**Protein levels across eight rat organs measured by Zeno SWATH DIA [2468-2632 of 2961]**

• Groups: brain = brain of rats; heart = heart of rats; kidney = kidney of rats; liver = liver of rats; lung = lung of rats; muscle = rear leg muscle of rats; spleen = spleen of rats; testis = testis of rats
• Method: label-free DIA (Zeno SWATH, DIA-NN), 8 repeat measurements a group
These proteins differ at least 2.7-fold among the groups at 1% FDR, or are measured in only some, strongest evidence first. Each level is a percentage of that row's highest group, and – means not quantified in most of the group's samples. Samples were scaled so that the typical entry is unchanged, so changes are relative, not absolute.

symbol	protein	brain	heart	kidney	liver	lung	muscle	spleen	testis
Syf2	Pre-mRNA-splicing factor SYF2	–	–	30	–	30	–	100	36
Gpc1	Glypican-1	41	100	–	–	–	26	–	–
Golim4	Golgi integral membrane protein 4	–	58	33	65	69	–	100	37
Arl2bp	ADP-ribosylation factor-like protein 2-binding protein	20	–	–	–	–	–	–	100
Rab1b	Ras-related protein Rab-1B	57	100	81	52	51	35	81	31
Sdc4	Syndecan-4	40	–	100	21	19	–	20	–
Cyp1b1	Cytochrome P450 1B1	–	–	–	–	–	–	13	100
Rbm5	RNA-binding protein 5	21	–	25	22	42	–	100	66
Gas7	Growth arrest-specific protein 7	100	–	–	–	16	–	17	24
Cdk11b	Cyclin-dependent kinase 11B	36	–	48	30	66	–	100	89
Akap4	A-kinase anchor protein 4	–	–	14	–	–	–	<1	100
Spon1	Spondin-1	32	–	61	–	100	–	–	26
Ptpmt1	Phosphatidylglycerophosphatase and protein-tyrosine phosphatase 1	57	100	44	51	36	66	–	97
Akt1	RAC-alpha serine/threonine-protein kinase	91	89	34	25	65	100	51	59
Mapk14	Mitogen-activated protein kinase 14	28	48	43	33	56	100	69	31
Agmat	Guanidino acid hydrolase, mitochondrial	–	–	40	100	–	–	–	–
Cacnb3	Voltage-dependent L-type calcium channel subunit beta-3	33	–	–	–	–	100	–	–
Slc34a2	Sodium-dependent phosphate transport protein 2B	–	–	–	21	100	–	–	–
Gmeb2	Glucocorticoid modulatory element-binding protein 2	–	–	29	–	39	–	100	20
Zc3h14	Zinc finger CCCH domain-containing protein 14	–	–	26	44	31	–	55	100
Hsd11b2	11-beta-hydroxysteroid dehydrogenase type 2	–	–	100	–	4	–	–	–
Ctcf	Transcriptional repressor CTCF	–	–	20	27	32	–	100	–
Slc25a42	Mitochondrial coenzyme A transporter SLC25A42	27	100	39	82	–	64	–	–
Mt2	Metallothionein-2	–	–	40	13	–	–	–	100
Itfg1	T-cell immunomodulatory protein	100	–	30	35	39	–	–	19
Araf	Serine/threonine-protein kinase A-Raf	100	50	49	74	41	–	33	61
Xrcc1	DNA repair protein XRCC1	33	–	38	67	41	–	73	100
Tbce	Tubulin-specific chaperone E	100	60	38	36	50	–	68	71
Arl2	ADP-ribosylation factor-like protein 2	100	–	59	35	88	–	37	58
Padi2	Protein-arginine deiminase type-2	100	–	–	–	–	60	17	–
Psmd10	26S proteasome non-ATPase regulatory subunit 10	43	60	33	47	52	100	32	41
Cadps	Calcium-dependent secretion activator 1	100	–	–	–	6	–	3	–
Csnk1d	Casein kinase I isoform delta	100	29	34	35	40	–	26	64
Phldb1	Pleckstrin homology-like domain family B member 1	40	100	27	–	38	–	30	–
Sugct	Succinyl-CoA:glutarate CoA-transferase	–	–	100	18	–	–	–	–
Abhd1	Protein ABHD1	32	–	53	100	–	–	–	–
Fbxo3	F-box only protein 3	82	83	–	36	29	–	49	100
Klc4	Kinesin light chain 4	31	40	100	34	43	–	38	26
Patj	InaD-like protein	–	–	65	23	100	–	53	–
Zfp36l1	mRNA decay activator protein ZFP36L1	–	–	71	100	73	–	89	15
Grk6	G protein-coupled receptor kinase 6	54	–	24	–	50	–	100	–
Lss	Lanosterol synthase	–	66	20	100	99	33	–	67
Arfip1	Arfaptin-1	17	28	64	27	67	100	42	33
Ndel1	Nuclear distribution protein nudE-like 1	100	–	34	–	–	–	40	24
Dhx30	ATP-dependent RNA helicase DHX30	50	–	41	32	37	–	32	100
Thoc5	THO complex subunit 5 homolog	30	–	48	59	69	–	86	100
Tmod2	Tropomodulin-2	100	–	14	–	22	–	27	13
Wbp11	WW domain-binding protein 11	30	41	44	31	57	65	100	92
Syt17	Synaptotagmin-17	100	–	26	–	–	–	–	70
Dlgap3	Disks large-associated protein 3	100	–	20	28	38	–	–	57
Zfand2b	AN1-type zinc finger protein 2B	39	–	19	100	–	–	78	–
Gulo	L-gulonolactone oxidase	98	87	100	71	33	88	39	50
Ngef	Ephexin-1	100	–	–	10	–	–	–	–
Inppl1	Phosphatidylinositol 3,4,5-trisphosphate 5-phosphatase 2	23	100	23	–	27	–	37	49
Mtfr1l	Mitochondrial fission regulator 1-like	100	–	35	–	–	–	–	20
Arhgap35	Rho GTPase-activating protein 35	100	–	36	37	28	–	–	17
Acap2	Arf-GAP with coiled-coil, ANK repeat and PH domain-containing protein 2	93	–	52	34	100	–	77	52
Pomgnt2	Protein O-linked-mannose beta-1,4-N-acetylglucosaminyltransferase 2	100	–	25	37	–	–	–	24
Kif2c	Kinesin-like protein KIF2C	–	–	–	–	–	–	20	100
Apba1	Amyloid-beta A4 precursor protein-binding family A member 1	100	–	–	–	–	–	–	23
Sult1c2a	Sulfotransferase 1C2A	7	–	100	14	–	–	–	5
Ephb6	Ephrin type-B receptor 6	100	–	25	–	–	–	–	–
Timm10b	Mitochondrial import inner membrane translocase subunit Tim10 B	100	93	57	40	–	–	–	27
Chm	Rab proteins geranylgeranyltransferase component A 1	100	–	58	–	–	–	–	19
Dusp15	Dual specificity protein phosphatase 15	100	–	–	–	–	–	–	19
Ppm1h	Protein phosphatase 1H	100	5	29	10	21	–	19	–
Nova1	RNA-binding protein Nova-1	100	–	–	–	25	–	–	–
Mrc2	C-type mannose receptor 2	–	–	46	–	100	–	74	26
Ubxn4	UBX domain-containing protein 4	44	–	35	90	50	–	31	100
Klhl22	Kelch-like protein 22	95	–	29	–	–	100	–	40
Stk11	Serine/threonine-protein kinase STK11	28	–	–	–	–	–	–	100
Akap5	A-kinase anchor protein 5	62	–	–	14	100	–	–	–
Vipas39	Spermatogenesis-defective protein 39 homolog	100	51	40	35	32	–	37	64
Tsnax	Translin-associated protein X	41	–	36	41	41	–	67	100
Zmynd10	Zinc finger MYND domain-containing protein 10	–	–	–	–	7	–	–	100
Usp10	Ubiquitin carboxyl-terminal hydrolase 10	40	38	100	56	36	75	50	40
Lrrc8a	Volume-regulated anion channel subunit LRRC8A	100	47	55	56	68	36	46	26
Slc14a1	Urea transporter 1	100	–	–	–	–	–	18	46
Frmd8	FERM domain-containing protein 8	39	–	55	–	100	–	61	20
Armc10	Armadillo repeat-containing protein 10	100	45	53	32	27	–	37	34
Rab28	Ras-related protein Rab-28	63	–	28	–	49	–	44	100
Faf1	FAS-associated factor 1	43	–	39	42	43	100	33	96
Mrps7	Small ribosomal subunit protein uS7m	40	100	100	65	30	62	29	53
Golga2	Golgin subfamily A member 2	37	61	64	63	70	55	64	100
Mrps15	Small ribosomal subunit protein uS15m	33	100	69	48	–	70	23	66
Rhot2	Mitochondrial Rho GTPase 2	100	85	95	46	28	–	37	36
Mybbp1a	Myb-binding protein 1A	28	25	34	50	60	49	100	67
Nol3	Nucleolar protein 3	32	53	17	–	23	100	18	–
Dohh	Deoxyhypusine hydroxylase	29	100	54	85	30	80	70	62
Mcm6	DNA replication licensing factor MCM6	–	–	–	–	32	–	100	39
Rrs1	Ribosome biogenesis regulatory protein homolog	–	–	36	44	–	–	100	27
Spp2	Secreted phosphoprotein 24	–	–	100	21	18	–	–	–
Ppil3	Peptidyl-prolyl cis-trans isomerase-like 3	36	–	42	27	40	–	78	100
Camk4	Calcium/calmodulin-dependent protein kinase type IV	100	–	–	–	–	–	10	65
Mrpl3	Large ribosomal subunit protein uL3m	32	100	62	56	35	–	32	35
Tmem214	Transmembrane protein 214	–	–	44	100	41	–	30	–
Slc2a4	Solute carrier family 2, facilitated glucose transporter member 4	–	100	–	–	–	49	–	–
Ncbp1	Nuclear cap-binding protein subunit 1	32	–	43	34	51	–	86	100
Sgpl1	Sphingosine-1-phosphate lyase 1	29	38	29	100	43	–	61	41
Rapgef2	Rap guanine nucleotide exchange factor 2	100	–	9	–	17	–	17	–
Slco2a1	Solute carrier organic anion transporter family member 2A1	–	–	–	19	100	–	–	–
Glmp	Glycosylated lysosomal membrane protein	–	–	100	–	39	–	83	21
Wipf3	WAS/WASL-interacting protein family member 3	100	49	–	–	–	–	–	35
Stx6	Syntaxin-6	100	–	31	–	47	–	48	25
Mrpl22	Large ribosomal subunit protein uL22m	42	–	100	53	31	–	–	31
Dcaf11	DDB1- and CUL4-associated factor 11	30	56	25	100	54	–	29	21
Agap2	Arf-GAP with GTPase, ANK repeat and PH domain-containing protein 2	100	–	–	–	–	67	11	–
Aldh3b1	Aldehyde dehydrogenase family 3 member B1	–	–	34	96	57	–	100	41
Bag5	BAG family molecular chaperone regulator 5	64	39	54	37	61	–	69	100
Trappc4	Trafficking protein particle complex subunit 4	100	–	27	–	74	–	51	89
Gtf2b	Transcription initiation factor IIB	58	–	29	29	36	–	100	52
Pdcd2	Programmed cell death protein 2	–	–	25	32	–	–	100	87
Magi3	Membrane-associated guanylate kinase, WW and PDZ domain-containing protein 3	44	32	25	25	100	–	–	–
Ptpn1	Tyrosine-protein phosphatase non-receptor type 1	37	–	31	–	39	–	67	100
Emc10	ER membrane protein complex subunit 10	30	–	52	100	25	–	44	23
Wdr44	WD repeat-containing protein 44	100	–	24	26	46	–	55	25
Cdk9	Cyclin-dependent kinase 9	62	–	30	–	84	–	52	100
Fam3c	Protein FAM3C	22	–	42	–	38	–	100	21
Nfyb	Nuclear transcription factor Y subunit beta	–	–	28	–	–	–	100	–
F10	Coagulation factor X	–	96	57	100	56	–	–	33
Msh2	DNA mismatch repair protein Msh2	–	–	41	25	47	–	100	82
Akap13	A-kinase anchor protein 13	–	–	25	32	78	–	100	–
Pla2g4a	Cytosolic phospholipase A2	–	–	65	–	37	–	100	–
Pawr	PRKC apoptosis WT1 regulator protein	–	–	100	32	69	–	77	28
Cog6	Conserved oligomeric Golgi complex subunit 6	33	–	33	29	37	–	35	100
Pfkfb2	6-phosphofructo-2-kinase/fructose-2,6-bisphosphatase 2	36	49	25	–	28	–	–	100
Tsga10	Testis-specific gene 10 protein	–	–	–	–	31	–	–	100
Fyn	Tyrosine-protein kinase Fyn	100	–	–	–	35	–	38	54
Taok2	Serine/threonine-protein kinase TAO2	100	–	24	–	33	–	36	30
Fut11	GDP-fucose protein O-fucosyltransferase 4	–	–	37	–	100	–	–	26
Lgals2	Galectin-2	–	–	34	100	–	–	–	–
Custos	Protein CUSTOS	100	–	35	–	42	–	83	32
Wdr5	WD repeat-containing protein 5	35	–	65	34	65	–	96	100
Agpat4	1-acyl-sn-glycerol-3-phosphate acyltransferase delta	100	–	–	–	31	–	–	72
Erbb2	Receptor tyrosine-protein kinase erbB-2	31	–	–	100	–	–	–	–
Tmco1	Calcium load-activated calcium channel	34	–	60	100	44	67	47	45
Plcl1	Inactive phospholipase C-like protein 1	100	–	24	–	–	–	–	18
Sh3gl3	Endophilin-A3	25	–	–	–	–	–	–	100
Pofut1	GDP-fucose protein O-fucosyltransferase 1	29	–	54	59	100	–	51	52
Clic6	Chloride intracellular channel protein 6	26	–	–	–	–	–	–	100
Glyat	Glycine N-acyltransferase	–	–	100	52	–	–	–	–
Ptgs1	Prostaglandin G/H synthase 1	–	–	35	65	100	–	75	–
Enpp1	Ectonucleotide pyrophosphatase/phosphodiesterase family member 1	–	28	30	100	29	47	–	–
Pde4d	3',5'-cyclic-AMP phosphodiesterase 4D	100	–	–	–	24	–	–	–
Nf1	Neurofibromin	100	–	18	–	23	–	29	36
Cdk18	Cyclin-dependent kinase 18	100	–	53	41	33	–	20	–
Abca5	Cholesterol transporter ABCA5	26	–	–	–	28	–	–	100
Mtor	Serine/threonine-protein kinase mTOR	100	31	37	31	52	47	31	45
Chn1	N-chimaerin	100	–	–	–	–	–	–	30
Chchd4	Mitochondrial intermembrane space import and assembly protein 40	29	100	40	55	–	–	32	–
Rabep1	Rab GTPase-binding effector protein 1	100	–	28	39	41	–	40	29
Acbd5	Acyl-CoA-binding domain-containing protein 5	39	–	77	100	32	–	–	52
Aptx	Aprataxin	–	–	22	–	–	–	30	100
Ggh	Gamma-glutamyl hydrolase	36	–	100	–	34	–	24	–
Acsl6	Long-chain-fatty-acid--CoA ligase 6	60	100	13	–	–	57	–	11
P20767	Ig lambda-2 chain C region	–	100	–	26	75	37	87	29
Trim72	Tripartite motif-containing protein 72	–	42	–	–	–	100	–	–
Thoc1	THO complex subunit 1	–	–	–	35	55	–	100	82
Cyp4a12	Cytochrome P450 4A12	–	–	100	24	–	–	–	–
Eif2b2	Translation initiation factor eIF2B subunit beta	37	44	40	45	38	–	55	100
Stx3	Syntaxin-3	–	–	100	–	37	–	38	–
Sigirr	Single Ig IL-1-related receptor	–	–	93	100	36	–	–	–
Morf4l1	Mortality factor 4-like protein 1	26	–	25	–	43	–	55	100
Syk	Tyrosine-protein kinase SYK	–	–	–	–	11	–	100	–
Atg101	Autophagy-related protein 101	–	100	–	–	–	–	17	–